## Escherichia coli K-12 DH5α whole-cell proteome across lag, exponential and early stationary growth in M9LB

Escherichia coli K-12 DH5α was grown in batch culture in M9 minimal medium supplemented with 10% LB and sampled at lag (OD600 0.1), exponential (OD600 0.4) and early stationary (OD600 1.4) phase. Cells were UV-irradiated at 254 nm directly in the medium before harvest, and a portion of the total lysate was taken for tandem-mass-tag quantification. Moving from lag into stationary phase, bacteria shift from rapid biosynthesis and ribosome production towards stress protection and ribosome hibernation as nutrients run out.

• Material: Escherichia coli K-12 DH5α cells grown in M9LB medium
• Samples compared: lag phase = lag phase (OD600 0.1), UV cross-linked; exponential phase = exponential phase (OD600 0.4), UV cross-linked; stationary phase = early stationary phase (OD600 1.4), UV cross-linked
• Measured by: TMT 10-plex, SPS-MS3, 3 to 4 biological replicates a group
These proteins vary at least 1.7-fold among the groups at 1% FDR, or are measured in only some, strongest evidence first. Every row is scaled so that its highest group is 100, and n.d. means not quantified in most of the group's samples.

| gene | description | lag phase | exponential phase | stationary phase |
| --- | --- | --- | --- | --- |
| trhO | tRNA uridine(34) hydroxylase | 100 | 37 | 4 |
| hyaB | Hydrogenase-1 large chain | 6 | 6 | 100 |
| cspA | Cold shock protein CspA | 100 | 33 | 9 |
| grcA | Autonomous glycyl radical cofactor | 7 | 13 | 100 |
| yrfG | GMP/IMP nucleotidase YrfG | 100 | 83 | 8 |
| rmf | Ribosome modulation factor | 7 | 18 | 100 |
| argA | Amino-acid acetyltransferase | 18 | 9 | 100 |
| hyaA | Hydrogenase-1 small chain | 11 | 12 | 100 |
| argB | Acetylglutamate kinase | 17 | 9 | 100 |
| dmsA | Dimethyl sulfoxide reductase DmsA | 11 | 13 | 100 |
| yciG | Uncharacterized protein YciG | 9 | 31 | 100 |
| ydfZ | Putative selenoprotein YdfZ | 13 | 10 | 100 |
| hybO | Hydrogenase-2 small chain | 10 | 11 | 100 |
| mqo | Malate:quinone oxidoreductase | 100 | 33 | 13 |
| deaD | ATP-dependent RNA helicase DeaD | 100 | 90 | 17 |
| leuD | 3-isopropylmalate dehydratase small subunit | 100 | 41 | 14 |
| leuA | 2-isopropylmalate synthase | 100 | 45 | 20 |
| argI | Ornithine carbamoyltransferase subunit I | 25 | 14 | 100 |
| iscR | HTH-type transcriptional regulator IscR | 100 | 55 | 17 |
| argC | N-acetyl-gamma-glutamyl-phosphate reductase | 27 | 14 | 100 |
| artJ | ABC transporter arginine-binding protein 1 | 27 | 14 | 100 |
| argD | Acetylornithine/succinyldiaminopimelate aminotransferase | 26 | 15 | 100 |
| argH | Argininosuccinate lyase | 27 | 17 | 100 |
| yejG | Uncharacterized protein YejG | 100 | 75 | 7 |
| fis | DNA-binding protein Fis | 100 | 59 | 11 |
| ylaC | Inner membrane protein YlaC | 54 | 100 | 15 |
| leuC | 3-isopropylmalate dehydratase large subunit | 100 | 44 | 19 |
| iscA | Iron-binding protein IscA | 100 | 93 | 21 |
| aroF | Phospho-2-dehydro-3-deoxyheptonate aldolase, Tyr-sensitive | 22 | 19 | 100 |
| iadA | Isoaspartyl dipeptidase | 20 | 18 | 100 |
| bioB | Biotin synthase | 100 | 28 | 19 |
| pflB | Formate acetyltransferase 1 | 19 | 20 | 100 |
| argG | Argininosuccinate synthase | 31 | 20 | 100 |
| yajD | Putative HNH nuclease YajD | 93 | 100 | 20 |
| glpC | Anaerobic glycerol-3-phosphate dehydrogenase subunit C | 14 | 15 | 100 |
| ilvC | Ketol-acid reductoisomerase (NADP(+)) | 45 | 20 | 100 |
| bioD2 | ATP-dependent dethiobiotin synthetase BioD 2 | 28 | 17 | 100 |
| hycE | Formate hydrogenlyase subunit 5 | 24 | 17 | 100 |
| hybC | Hydrogenase-2 large chain | 25 | 31 | 100 |
| alsB | D-allose-binding periplasmic protein | 23 | 38 | 100 |
| tauA | Taurine-binding periplasmic protein | 23 | 13 | 100 |
| yfcZ | UPF0381 protein YfcZ | 22 | 23 | 100 |
| cspB | Cold shock-like protein CspB | 100 | 33 | 15 |
| glnK | Nitrogen regulatory protein GlnK | 21 | 24 | 100 |
| metAS | Homoserine O-succinyltransferase | 32 | 20 | 100 |
| gadB | Glutamate decarboxylase beta | 28 | 22 | 100 |
| erpA | Iron-sulfur cluster insertion protein ErpA | 71 | 100 | 24 |
| hypB | Hydrogenase maturation factor HypB | 22 | 27 | 100 |
| iscU | Iron-sulfur cluster assembly scaffold protein IscU | 88 | 100 | 27 |
| ansB | L-asparaginase 2 | 25 | 24 | 100 |
| metF | 5,10-methylenetetrahydrofolate reductase | 43 | 22 | 100 |
| feoA | Fe(2+) transport protein A | 24 | 24 | 100 |
| fdnG | Formate dehydrogenase, nitrate-inducible, major subunit | 100 | 75 | 26 |
| leuB | 3-isopropylmalate dehydrogenase | 100 | 63 | 34 |
| patA | Putrescine aminotransferase | 38 | 100 | 30 |
| adiA | Biodegradative arginine decarboxylase | 27 | 27 | 100 |
| nrdD | Anaerobic ribonucleoside-triphosphate reductase | 33 | 29 | 100 |
| ynfF | Probable dimethyl sulfoxide reductase chain YnfF | 31 | 33 | 100 |
| metB | Cystathionine gamma-synthase | 47 | 24 | 100 |
| yjjU | Uncharacterized protein YjjU | 31 | 55 | 100 |
| mdtE | Multidrug resistance protein MdtE | 30 | 32 | 100 |
| sdaB | L-serine dehydratase 2 | 100 | 66 | 22 |
| lldD | L-lactate dehydrogenase | 32 | 100 | 41 |
| gadA | Glutamate decarboxylase alpha | 34 | 22 | 100 |
| proV | Glycine betaine/proline betaine transport system ATP-binding protein ProV | 72 | 100 | 27 |
| fdoG | Formate dehydrogenase-O major subunit | 100 | 72 | 31 |
| yafK | Putative L,D-transpeptidase YafK | 100 | 49 | 28 |
| ybiI | Uncharacterized protein YbiI | 31 | 40 | 100 |
| frdB | Fumarate reductase iron-sulfur subunit | 36 | 45 | 100 |
| fruK | 1-phosphofructokinase | 100 | 57 | 29 |
| mhpF | Acetaldehyde dehydrogenase | 33 | 26 | 100 |
| gatZ | D-tagatose-1,6-bisphosphate aldolase subunit GatZ | 30 | 24 | 100 |
| slp | Outer membrane protein Slp | 36 | 23 | 100 |
| fiu | Catecholate siderophore receptor Fiu | 100 | 44 | 33 |
| metK | S-adenosylmethionine synthase | 36 | 34 | 100 |
| lipA | Lipoyl synthase | 100 | 81 | 33 |
| miaB | tRNA-2-methylthio-N(6)-dimethylallyladenosine synthase | 100 | 84 | 36 |
| uspD | Universal stress protein D | 38 | 30 | 100 |
| bfr | Bacterioferritin | 32 | 67 | 100 |
| glnH | Glutamine-binding periplasmic protein | 37 | 51 | 100 |
| cbpA | Curved DNA-binding protein | 39 | 35 | 100 |
| sra | Stationary-phase-induced ribosome-associated protein | 34 | 88 | 100 |
| glnA | Glutamine synthetase | 38 | 45 | 100 |
| yiiS | UPF0381 protein YiiS | 29 | 29 | 100 |
| trpE | Anthranilate synthase component 1 | 58 | 22 | 100 |
| rlmN | Dual-specificity RNA methyltransferase RlmN | 100 | 77 | 40 |
| hyaE | Hydrogenase-1 operon protein HyaE | 28 | 25 | 100 |
| gldA | Glycerol dehydrogenase | 34 | 33 | 100 |
| hdeB | Acid stress chaperone HdeB | 37 | 44 | 100 |
| entC | Isochorismate synthase EntC | 63 | 31 | 100 |
| rspR | HTH-type transcriptional repressor RspR | 40 | 33 | 100 |
| glsA1 | Glutaminase 1 | 50 | 28 | 100 |
| ttcA | tRNA-cytidine(32) 2-sulfurtransferase | 100 | 71 | 39 |
| dhaL | PEP-dependent dihydroxyacetone kinase, ADP-binding subunit DhaL | 40 | 68 | 100 |
| metE | 5-methyltetrahydropteroyltriglutamate--homocysteine methyltransferase | 69 | 23 | 100 |
| frdA | Fumarate reductase flavoprotein subunit | 35 | 47 | 100 |
| tyrA | T-protein | 59 | 31 | 100 |
| ynjE | Thiosulfate sulfurtransferase YnjE | 38 | 37 | 100 |
| rnhB | Ribonuclease HII | 100 | 72 | 35 |
| ybjX | Uncharacterized protein YbjX | 100 | 65 | 34 |
| yjdJ | Uncharacterized protein YjdJ | 36 | 97 | 100 |
| fruB | Multiphosphoryl transfer protein | 100 | 59 | 36 |
| iscS | Cysteine desulfurase IscS | 86 | 100 | 41 |
| dmlA | D-malate dehydrogenase [decarboxylating] | 52 | 29 | 100 |
| nudJ | Phosphatase NudJ | 37 | 48 | 100 |
| hdeA | Acid stress chaperone HdeA | 38 | 39 | 100 |
| sucA | 2-oxoglutarate dehydrogenase E1 component | 54 | 100 | 40 |
| pyrI | Aspartate carbamoyltransferase regulatory chain | 26 | 38 | 100 |
| sodB | Superoxide dismutase [Fe] | 35 | 80 | 100 |
| aceB | Malate synthase A | 38 | 100 | 49 |
| appA | Phytase AppA | 28 | 20 | 100 |
| aldA | Lactaldehyde dehydrogenase | 100 | 74 | 45 |
| yciW | Uncharacterized protein YciW | 60 | 34 | 100 |
| appY | HTH-type transcriptional regulator AppY | 53 | 40 | 100 |
| fruA | PTS system fructose-specific EIIB'BC component | 100 | 75 | 38 |
| fdoH | Formate dehydrogenase-O iron-sulfur subunit | 100 | 68 | 30 |
| hycI | Hydrogenase 3 maturation protease | 35 | 35 | 100 |
| ycgB | Uncharacterized protein YcgB | 36 | 30 | 100 |
| wrbA | NAD(P)H dehydrogenase (quinone) | 44 | 44 | 100 |
| ndk | Nucleoside diphosphate kinase | 100 | 83 | 43 |
| ycaO | Ribosomal protein S12 methylthiotransferase accessory factor YcaO | 100 | 74 | 40 |
| hscA | Chaperone protein HscA | 85 | 100 | 46 |
| cirA | Colicin I receptor | 100 | 36 | 29 |
| clpA | ATP-dependent Clp protease ATP-binding subunit ClpA | 68 | 100 | 43 |
| epmB | L-lysine 2,3-aminomutase | 100 | 96 | 40 |
| sodA | Superoxide dismutase [Mn] | 73 | 100 | 41 |
| yebV | Uncharacterized protein YebV | 43 | 29 | 100 |
| aidB | Putative acyl-CoA dehydrogenase AidB | 38 | 35 | 100 |
| gadX | HTH-type transcriptional regulator GadX | 35 | 62 | 100 |
| ivy | Inhibitor of vertebrate lysozyme | 45 | 65 | 100 |
| ybdL | Methionine aminotransferase | 49 | 30 | 100 |
| mhpE | 4-hydroxy-2-oxovalerate aldolase | 36 | 30 | 100 |
| purR | HTH-type transcriptional repressor PurR | 100 | 53 | 41 |
| dnaK | Chaperone protein DnaK | 36 | 38 | 100 |
| feoB | Fe(2+) transporter FeoB | 37 | 32 | 100 |
| kch | Voltage-gated potassium channel Kch | 42 | 59 | 100 |
| ydeI | Uncharacterized protein YdeI | 56 | 42 | 100 |
| cspE | Cold shock-like protein CspE | 100 | 81 | 43 |
| gltP | Proton/glutamate-aspartate symporter | 69 | 100 | 38 |
| yedF | Putative sulfur carrier protein YedF | 30 | 93 | 100 |
| nuoC | NADH-quinone oxidoreductase subunit C/D | 56 | 100 | 45 |
| ldhA | D-lactate dehydrogenase | 58 | 41 | 100 |
| tnaA | Tryptophanase | 41 | 23 | 100 |
| narH | Respiratory nitrate reductase 1 beta chain | 47 | 44 | 100 |
| pheA | Bifunctional chorismate mutase/prephenate dehydratase | 99 | 100 | 43 |
| ompW | Outer membrane protein W | 43 | 18 | 100 |
| glpA | Anaerobic glycerol-3-phosphate dehydrogenase subunit A | 61 | 39 | 100 |
| acnB | Aconitate hydratase B | 50 | 100 | 43 |
| katE | Catalase HPII | 43 | 90 | 100 |
| yccU | Uncharacterized protein YccU | 41 | 59 | 100 |
| grxB | Glutaredoxin 2 | 48 | 54 | 100 |
| yghA | Uncharacterized oxidoreductase YghA | 42 | 61 | 100 |
| adhP | Alcohol dehydrogenase, propanol-preferring | 34 | 34 | 100 |
| ygiW | Protein YgiW | 49 | 42 | 100 |
| glnQ | Glutamine transport ATP-binding protein GlnQ | 40 | 58 | 100 |
| rhlE | ATP-dependent RNA helicase RhlE | 100 | 68 | 47 |
| trpGD | Bifunctional protein TrpGD | 69 | 29 | 100 |
| msrB | Peptide methionine sulfoxide reductase MsrB | 44 | 100 | 37 |
| hinT | Purine nucleoside phosphoramidase | 48 | 65 | 100 |
| sucB | Dihydrolipoyllysine-residue succinyltransferase component of 2-oxoglutarate dehydrogenase complex | 52 | 100 | 46 |
| nlpA | Lipoprotein 28 | 99 | 49 | 100 |
| entB | Enterobactin synthase component B | 100 | 38 | 76 |
| tsaC | Threonylcarbamoyl-AMP synthase | 100 | 77 | 50 |
| pyrB | Aspartate carbamoyltransferase catalytic subunit | 35 | 50 | 100 |
| talA | Transaldolase A | 47 | 61 | 100 |
| dhaM | PEP-dependent dihydroxyacetone kinase, phosphoryl donor subunit DhaM | 53 | 63 | 100 |
| livK | Leucine-specific-binding protein | 100 | 71 | 44 |
| lrhA | Probable HTH-type transcriptional regulator LrhA | 100 | 54 | 47 |
| aroL | Shikimate kinase 2 | 50 | 41 | 100 |
| fbaB | Fructose-bisphosphate aldolase class 1 | 47 | 52 | 100 |
| nuoG | NADH-quinone oxidoreductase subunit G | 52 | 100 | 49 |
| oppA | Periplasmic oligopeptide-binding protein OppA | 47 | 60 | 100 |
| ycbJ | Uncharacterized protein YcbJ | 53 | 34 | 100 |
| ybhG | UPF0194 membrane protein YbhG | 48 | 63 | 100 |
| nuoB | NADH-quinone oxidoreductase subunit B | 66 | 100 | 48 |
| pstS | Phosphate-binding protein PstS | 100 | 56 | 50 |
| trpC | Tryptophan biosynthesis protein TrpCF | 65 | 34 | 100 |
| entA | 2,3-dihydro-2,3-dihydroxybenzoate dehydrogenase | 100 | 41 | 78 |
| glpB | Anaerobic glycerol-3-phosphate dehydrogenase subunit B | 65 | 33 | 100 |
| yjbR | Uncharacterized protein YjbR | 51 | 54 | 100 |
| hipA | Serine/threonine-protein kinase toxin HipA | 56 | 37 | 100 |
| kbp | Potassium binding protein Kbp | 50 | 47 | 100 |
| nuoE | NADH-quinone oxidoreductase subunit E | 60 | 100 | 41 |
| cysC | Adenylyl-sulfate kinase | 100 | 37 | 81 |
| gatA | PTS system galactitol-specific EIIA component | 63 | 47 | 100 |
| gatY | D-tagatose-1,6-bisphosphate aldolase subunit GatY | 54 | 28 | 100 |
| gcvT | Aminomethyltransferase | 63 | 100 | 52 |
| ygaM | Uncharacterized protein YgaM | 60 | 49 | 100 |
| cysN | Sulfate adenylyltransferase subunit 1 | 100 | 39 | 92 |
| glnL | Sensory histidine kinase/phosphatase NtrB | 41 | 53 | 100 |
| ompC | Outer membrane porin C | 57 | 47 | 100 |
| fumC | Fumarate hydratase class II | 61 | 100 | 45 |
| tsx | Nucleoside-specific channel-forming protein Tsx | 100 | 77 | 49 |
| clpB | Chaperone protein ClpB | 40 | 35 | 100 |
| ypfH | Esterase YpfH | 52 | 57 | 100 |
| cyoA | Cytochrome bo(3) ubiquinol oxidase subunit 2 | 63 | 100 | 43 |
| accC | Biotin carboxylase | 100 | 75 | 51 |
| metJ | Met repressor | 44 | 59 | 100 |
| queD | 6-carboxy-5,6,7,8-tetrahydropterin synthase | 100 | 74 | 47 |
| rimO | Ribosomal protein uS12 methylthiotransferase RimO | 100 | 77 | 51 |
| ygiB | UPF0441 protein YgiB | 50 | 48 | 100 |
| ridA | 2-iminobutanoate/2-iminopropanoate deaminase | 50 | 87 | 100 |
| hcxA | Hydroxycarboxylate dehydrogenase A | 48 | 34 | 100 |
| nikA | Nickel-binding periplasmic protein | 42 | 45 | 100 |
| cydA | Cytochrome bd-I ubiquinol oxidase subunit 1 | 49 | 39 | 100 |
| argE | Acetylornithine deacetylase | 58 | 45 | 100 |
| pstB | Phosphate import ATP-binding protein PstB | 100 | 66 | 53 |
| ygiQ | UPF0313 protein YgiQ | 100 | 55 | 47 |
| yihD | Protein YihD | 49 | 59 | 100 |
| ygiN | Probable quinol monooxygenase YgiN | 49 | 57 | 100 |
| pliG | Inhibitor of g-type lysozyme | 50 | 78 | 100 |
| fhuE | Hydroxamate siderophore receptor FhuE | 100 | 43 | 47 |
| yeaH | UPF0229 protein YeaH | 50 | 42 | 100 |
| rpiR | HTH-type transcriptional regulator RpiR | 53 | 85 | 100 |
| osmE | Osmotically-inducible putative lipoprotein OsmE | 55 | 50 | 100 |
| fumB | Fumarate hydratase class I, anaerobic | 29 | 59 | 100 |
| sdhA | Succinate dehydrogenase flavoprotein subunit | 60 | 100 | 48 |
| pepT | Peptidase T | 66 | 52 | 100 |
| cbl | HTH-type transcriptional regulator cbl | 86 | 46 | 100 |
| tgt | Queuine tRNA-ribosyltransferase | 100 | 70 | 52 |
| yeiP | Elongation factor P-like protein | 100 | 78 | 52 |
| groES | Co-chaperonin GroES | 49 | 58 | 100 |
| rluC | Ribosomal large subunit pseudouridine synthase C | 100 | 73 | 52 |
| tag | DNA-3-methyladenine glycosylase 1 | 100 | 97 | 49 |
| yeaO | Uncharacterized protein YeaO | 52 | 64 | 100 |
| ybjP | Uncharacterized lipoprotein YbjP | 57 | 54 | 100 |
| ilvB | Acetolactate synthase isozyme 1 large subunit | 59 | 42 | 100 |
| rnk | Regulator of nucleoside diphosphate kinase | 71 | 100 | 42 |
| artI | Putative ABC transporter arginine-binding protein 2 | 52 | 66 | 100 |
| putA | Bifunctional protein PutA | 84 | 100 | 44 |
| pflA | Pyruvate formate-lyase 1-activating enzyme | 53 | 74 | 100 |
| yncE | Uncharacterized protein YncE | 100 | 45 | 68 |
| adhE | Bifunctional aldehyde-alcohol dehydrogenase AdhE | 45 | 49 | 100 |
| rsxC | Ion-translocating oxidoreductase complex subunit C | 100 | 67 | 57 |
| suhB | Nus factor SuhB | 100 | 87 | 57 |
| dedA | Protein DedA | 100 | 90 | 48 |
| rplU | Large ribosomal subunit protein bL21 | 100 | 78 | 56 |
| gcd | Quinoprotein glucose dehydrogenase | 83 | 100 | 46 |
| cysD | Sulfate adenylyltransferase subunit 2 | 100 | 43 | 88 |
| pgl | 6-phosphogluconolactonase | 54 | 57 | 100 |
| rlmH | Ribosomal RNA large subunit methyltransferase H | 100 | 61 | 51 |
| cysP | Thiosulfate-binding protein | 78 | 49 | 100 |
| yjjV | Uncharacterized metal-dependent hydrolase YjjV | 60 | 54 | 100 |
| msyB | Acidic protein MsyB | 52 | 61 | 100 |
| sbmC | DNA gyrase inhibitor | 53 | 45 | 100 |
| deoA | Thymidine phosphorylase | 50 | 61 | 100 |
| nfo | Endonuclease 4 | 56 | 100 | 76 |
| osmY | Osmotically-inducible protein Y | 48 | 100 | 62 |
| dps | DNA protection during starvation protein | 37 | 50 | 100 |
| nudE | ADP compounds hydrolase NudE | 100 | 92 | 57 |
| thrB | Homoserine kinase | 100 | 43 | 73 |
| metQ | D-methionine-binding lipoprotein MetQ | 56 | 51 | 100 |
| hisG | ATP phosphoribosyltransferase | 100 | 56 | 61 |
| yccJ | Uncharacterized protein YccJ | 50 | 53 | 100 |
| sseB | Protein SseB | 68 | 100 | 53 |
| cysA | Sulfate/thiosulfate import ATP-binding protein CysA | 100 | 46 | 59 |
| rnb | Exoribonuclease 2 | 100 | 76 | 56 |
| poxB | Pyruvate dehydrogenase [ubiquinone] | 51 | 62 | 100 |
| fepA | Ferrienterobactin receptor | 100 | 42 | 42 |
| sufD | Iron-sulfur cluster assembly protein SufD | 94 | 52 | 100 |
| trpB | Tryptophan synthase beta chain | 74 | 42 | 100 |
| ycaC | Probable hydrolase YcaC | 47 | 56 | 100 |
| metN | Methionine import ATP-binding protein MetN | 57 | 39 | 100 |
| rfbB | dTDP-glucose 4,6-dehydratase 1 | 100 | 82 | 57 |
| rraB | Regulator of ribonuclease activity B | 54 | 71 | 100 |
| sbp | Sulfate-binding protein | 71 | 39 | 100 |
| rplT | Large ribosomal subunit protein bL20 | 100 | 76 | 56 |
| uup | ATP-binding protein Uup | 100 | 88 | 57 |
| cfa | Cyclopropane-fatty-acyl-phospholipid synthase | 46 | 94 | 100 |
| pheS | Phenylalanine--tRNA ligase alpha subunit | 95 | 100 | 55 |
| yedP | Mannosyl-3-phosphoglycerate phosphatase | 63 | 45 | 100 |
| rpoS | RNA polymerase sigma factor RpoS | 60 | 100 | 55 |
| efeO | Iron uptake system component EfeO | 100 | 88 | 51 |
| ycjF | UPF0283 membrane protein YcjF | 61 | 56 | 100 |
| fbaA | Fructose-bisphosphate aldolase class 2 | 58 | 77 | 100 |
| yheV | Uncharacterized protein YheV | 53 | 100 | 49 |
| rpsJ | Small ribosomal subunit protein uS10 | 100 | 80 | 56 |
| curA | NADPH-dependent curcumin reductase | 54 | 57 | 100 |
| rpmC | Large ribosomal subunit protein uL29 | 100 | 97 | 51 |
| ybiV | Sugar phosphatase YbiV | 67 | 54 | 100 |
| groEL | Chaperonin GroEL | 53 | 55 | 100 |
| pspE | Thiosulfate sulfurtransferase PspE | 48 | 67 | 100 |
| panD | Aspartate 1-decarboxylase | 100 | 73 | 54 |
| sseA | 3-mercaptopyruvate sulfurtransferase | 57 | 52 | 100 |
| rpsO | Small ribosomal subunit protein uS15 | 100 | 100 | 47 |
| aceA | Isocitrate lyase | 53 | 100 | 63 |
| pheT | Phenylalanine--tRNA ligase beta subunit | 77 | 100 | 55 |
| yegP | UPF0339 protein YegP | 66 | 50 | 100 |
| gcvP | Glycine dehydrogenase (decarboxylating) | 57 | 100 | 51 |
| fadR | Fatty acid metabolism regulator protein | 100 | 78 | 53 |
| lpoB | Penicillin-binding protein activator LpoB | 54 | 71 | 100 |
| carA | Carbamoyl phosphate synthase small chain | 50 | 84 | 100 |
| ynhG | Probable L,D-transpeptidase YnhG | 71 | 48 | 100 |
| sucC | Succinate--CoA ligase [ADP-forming] subunit beta | 71 | 100 | 57 |
| oppD | Oligopeptide transport ATP-binding protein OppD | 53 | 70 | 100 |
| tauD | Alpha-ketoglutarate-dependent taurine dioxygenase | 55 | 44 | 100 |
| fadL | Long-chain fatty acid transport protein | 100 | 71 | 53 |
| can | Carbonic anhydrase 2 | 77 | 100 | 57 |
| manX | PTS system mannose-specific EIIAB component | 66 | 52 | 100 |
| ompF | Outer membrane porin F | 100 | 99 | 52 |
| rnt | Ribonuclease T | 50 | 53 | 100 |
| fumA | Fumarate hydratase class I, aerobic | 67 | 100 | 53 |
| ackA | Acetate kinase | 100 | 57 | 86 |
| ybeL | Uncharacterized protein YbeL | 61 | 55 | 100 |
| yegD | Uncharacterized chaperone protein YegD | 100 | 79 | 52 |
| dadA | D-amino acid dehydrogenase | 100 | 89 | 56 |
| mdoB | Phosphoglycerol transferase I | 97 | 100 | 56 |
| sufB | Iron-sulfur cluster assembly protein SufB | 95 | 55 | 100 |
| ybdK | Putative glutamate--cysteine ligase 2 | 84 | 52 | 100 |
| rimL | Ribosomal-protein-serine acetyltransferase | 48 | 51 | 100 |
| gcvH | Glycine cleavage system H protein | 51 | 100 | 52 |
| pqqU | Pyrroloquinoline quinone transporter | 80 | 46 | 100 |
| aspA | Aspartate ammonia-lyase | 61 | 48 | 100 |
| znuC | Zinc import ATP-binding protein ZnuC | 90 | 100 | 57 |
| yeaG | Serine/threonine kinase YeaG | 79 | 55 | 100 |
| chaB | Putative cation transport regulator ChaB | 55 | 66 | 100 |
| ydcH | Uncharacterized protein YdcH | 58 | 37 | 100 |
| yajO | 1-deoxyxylulose-5-phosphate synthase YajO | 75 | 54 | 100 |
| fepB | Ferric enterobactin-binding periplasmic protein FepB | 100 | 50 | 66 |
| grxD | Glutaredoxin 4 | 70 | 100 | 53 |
| qorA | Quinone oxidoreductase 1 | 54 | 60 | 100 |
| queA | S-adenosylmethionine:tRNA ribosyltransferase-isomerase | 100 | 88 | 57 |
| mtlD | Mannitol-1-phosphate 5-dehydrogenase | 53 | 56 | 100 |
| dkgA | Methylglyoxal reductase DkgA | 54 | 80 | 100 |
| hchA | Protein/nucleic acid deglycase 1 | 58 | 64 | 100 |
| rpsT | Small ribosomal subunit protein bS20 | 100 | 86 | 56 |
| rnd | Ribonuclease D | 100 | 74 | 52 |
| atpC | ATP synthase epsilon chain | 72 | 100 | 55 |
| ugpB | sn-glycerol-3-phosphate-binding periplasmic protein UgpB | 79 | 100 | 55 |
| cysH | Phosphoadenosine 5'-phosphosulfate reductase | 100 | 53 | 82 |
| ydhS | Uncharacterized protein YdhS | 70 | 48 | 100 |
| htpG | Chaperone protein HtpG | 60 | 56 | 100 |
| btuR | Corrinoid adenosyltransferase | 100 | 76 | 57 |
| ibaG | Acid stress protein IbaG | 100 | 94 | 58 |
| ybeD | UPF0250 protein YbeD | 56 | 64 | 100 |
| yohF | Uncharacterized oxidoreductase YohF | 62 | 51 | 100 |
| rpsQ | Small ribosomal subunit protein uS17 | 100 | 97 | 54 |
| cyoB | Cytochrome bo(3) ubiquinol oxidase subunit 1 | 92 | 100 | 56 |
| fes | Iron(III) enterobactin esterase | 91 | 52 | 100 |
| nuoA | NADH-quinone oxidoreductase subunit A | 64 | 100 | 55 |
| sdhB | Succinate dehydrogenase iron-sulfur subunit | 68 | 100 | 54 |
| yqjI | Transcriptional regulator YqjI | 58 | 85 | 100 |
| copA | Copper-exporting P-type ATPase | 58 | 51 | 100 |
| yaiA | Uncharacterized protein YaiA | 55 | 77 | 100 |
| efeB | Deferrochelatase | 100 | 68 | 39 |
| yniA | Probable ketoamine kinase YniA | 81 | 45 | 100 |
| malY | Protein MalY | 67 | 56 | 100 |
| pyrE | Orotate phosphoribosyltransferase | 69 | 100 | 55 |
| gadC | Glutamate/gamma-aminobutyrate antiporter | 44 | 41 | 100 |
| yhfG | Uncharacterized protein YhfG | 73 | 54 | 100 |
| rtcB | RNA-splicing ligase RtcB | 100 | 91 | 50 |
| dadX | Alanine racemase, catabolic | 100 | 71 | 55 |
| apbE | FAD:protein FMN transferase | 83 | 46 | 100 |
| uspF | Universal stress protein F | 86 | 50 | 100 |
| secY | Protein translocase subunit SecY | 100 | 77 | 51 |
| hscB | Co-chaperone protein HscB | 88 | 100 | 57 |
| rplW | Large ribosomal subunit protein uL23 | 100 | 91 | 56 |
| uspE | Universal stress protein E | 70 | 57 | 100 |
| yciA | Acyl-CoA thioester hydrolase YciA | 92 | 100 | 54 |
| xerC | Tyrosine recombinase XerC | 100 | 76 | 55 |
| fimA | Type-1 fimbrial protein, A chain | 46 | 86 | 100 |
| metC | Cystathionine beta-lyase MetC | 60 | 57 | 100 |
| trpA | Tryptophan synthase alpha chain | 70 | 43 | 100 |
| thrA | Bifunctional aspartokinase/homoserine dehydrogenase 1 | 100 | 48 | 71 |
| mdtF | Multidrug resistance protein MdtF | 46 | 65 | 100 |
| thrC | Threonine synthase | 100 | 52 | 85 |
| ytfE | Iron-sulfur cluster repair protein YtfE | 62 | 57 | 100 |
| metL | Bifunctional aspartokinase/homoserine dehydrogenase 2 | 72 | 56 | 100 |
| agp | Glucose-1-phosphatase | 81 | 51 | 100 |
| mukE | Chromosome partition protein MukE | 100 | 71 | 56 |
| ybiX | PKHD-type hydroxylase YbiX | 100 | 60 | 53 |
| nrdF | Ribonucleoside-diphosphate reductase 2 subunit beta | 100 | 54 | 88 |
| nadA | Quinolinate synthase | 100 | 53 | 100 |
| intA | Prophage integrase IntA | 82 | 100 | 57 |
| norR | Anaerobic nitric oxide reductase transcription regulator NorR | 91 | 100 | 49 |
| sufS | Cysteine desulfurase | 100 | 56 | 92 |
| yqjG | Glutathionyl-hydroquinone reductase YqjG | 62 | 52 | 100 |
| acs | Acetyl-coenzyme A synthetase | 100 | 78 | 55 |
| yieP | Uncharacterized HTH-type transcriptional regulator YieP | 56 | 100 | 70 |
| tcyP | L-cystine transporter TcyP | 100 | 71 | 52 |
| mglB | D-galactose/methyl-galactoside binding periplasmic protein MglB | 100 | 74 | 57 |
| gloB | Hydroxyacylglutathione hydrolase GloB | 70 | 56 | 100 |
| ydcS | Bifunctional polyhydroxybutyrate synthase / ABC transporter periplasmic binding protein | 100 | 57 | 60 |
| lsrB | Autoinducer 2-binding protein LsrB | 74 | 57 | 100 |
| lamB | Maltoporin | 100 | 56 | 80 |
| fimC | Chaperone protein FimC | 57 | 95 | 100 |

Stationary-phase peaks include ribosome modulation factor Rmf, the hydrogenase-1 subunits HyaA and HyaB, the stress-induced glycyl radical protein GrcA, and most of the arginine biosynthesis enzymes (ArgA, ArgB, ArgC, ArgD, ArgH, ArgI). In lag phase, cold shock protein CspA, the nucleoid protein Fis, the leucine biosynthesis enzymes LeuA, LeuC and LeuD and the iron-sulfur cluster proteins IscR and IscA are highest. Ribosomal proteins as a whole are modestly lower in stationary phase.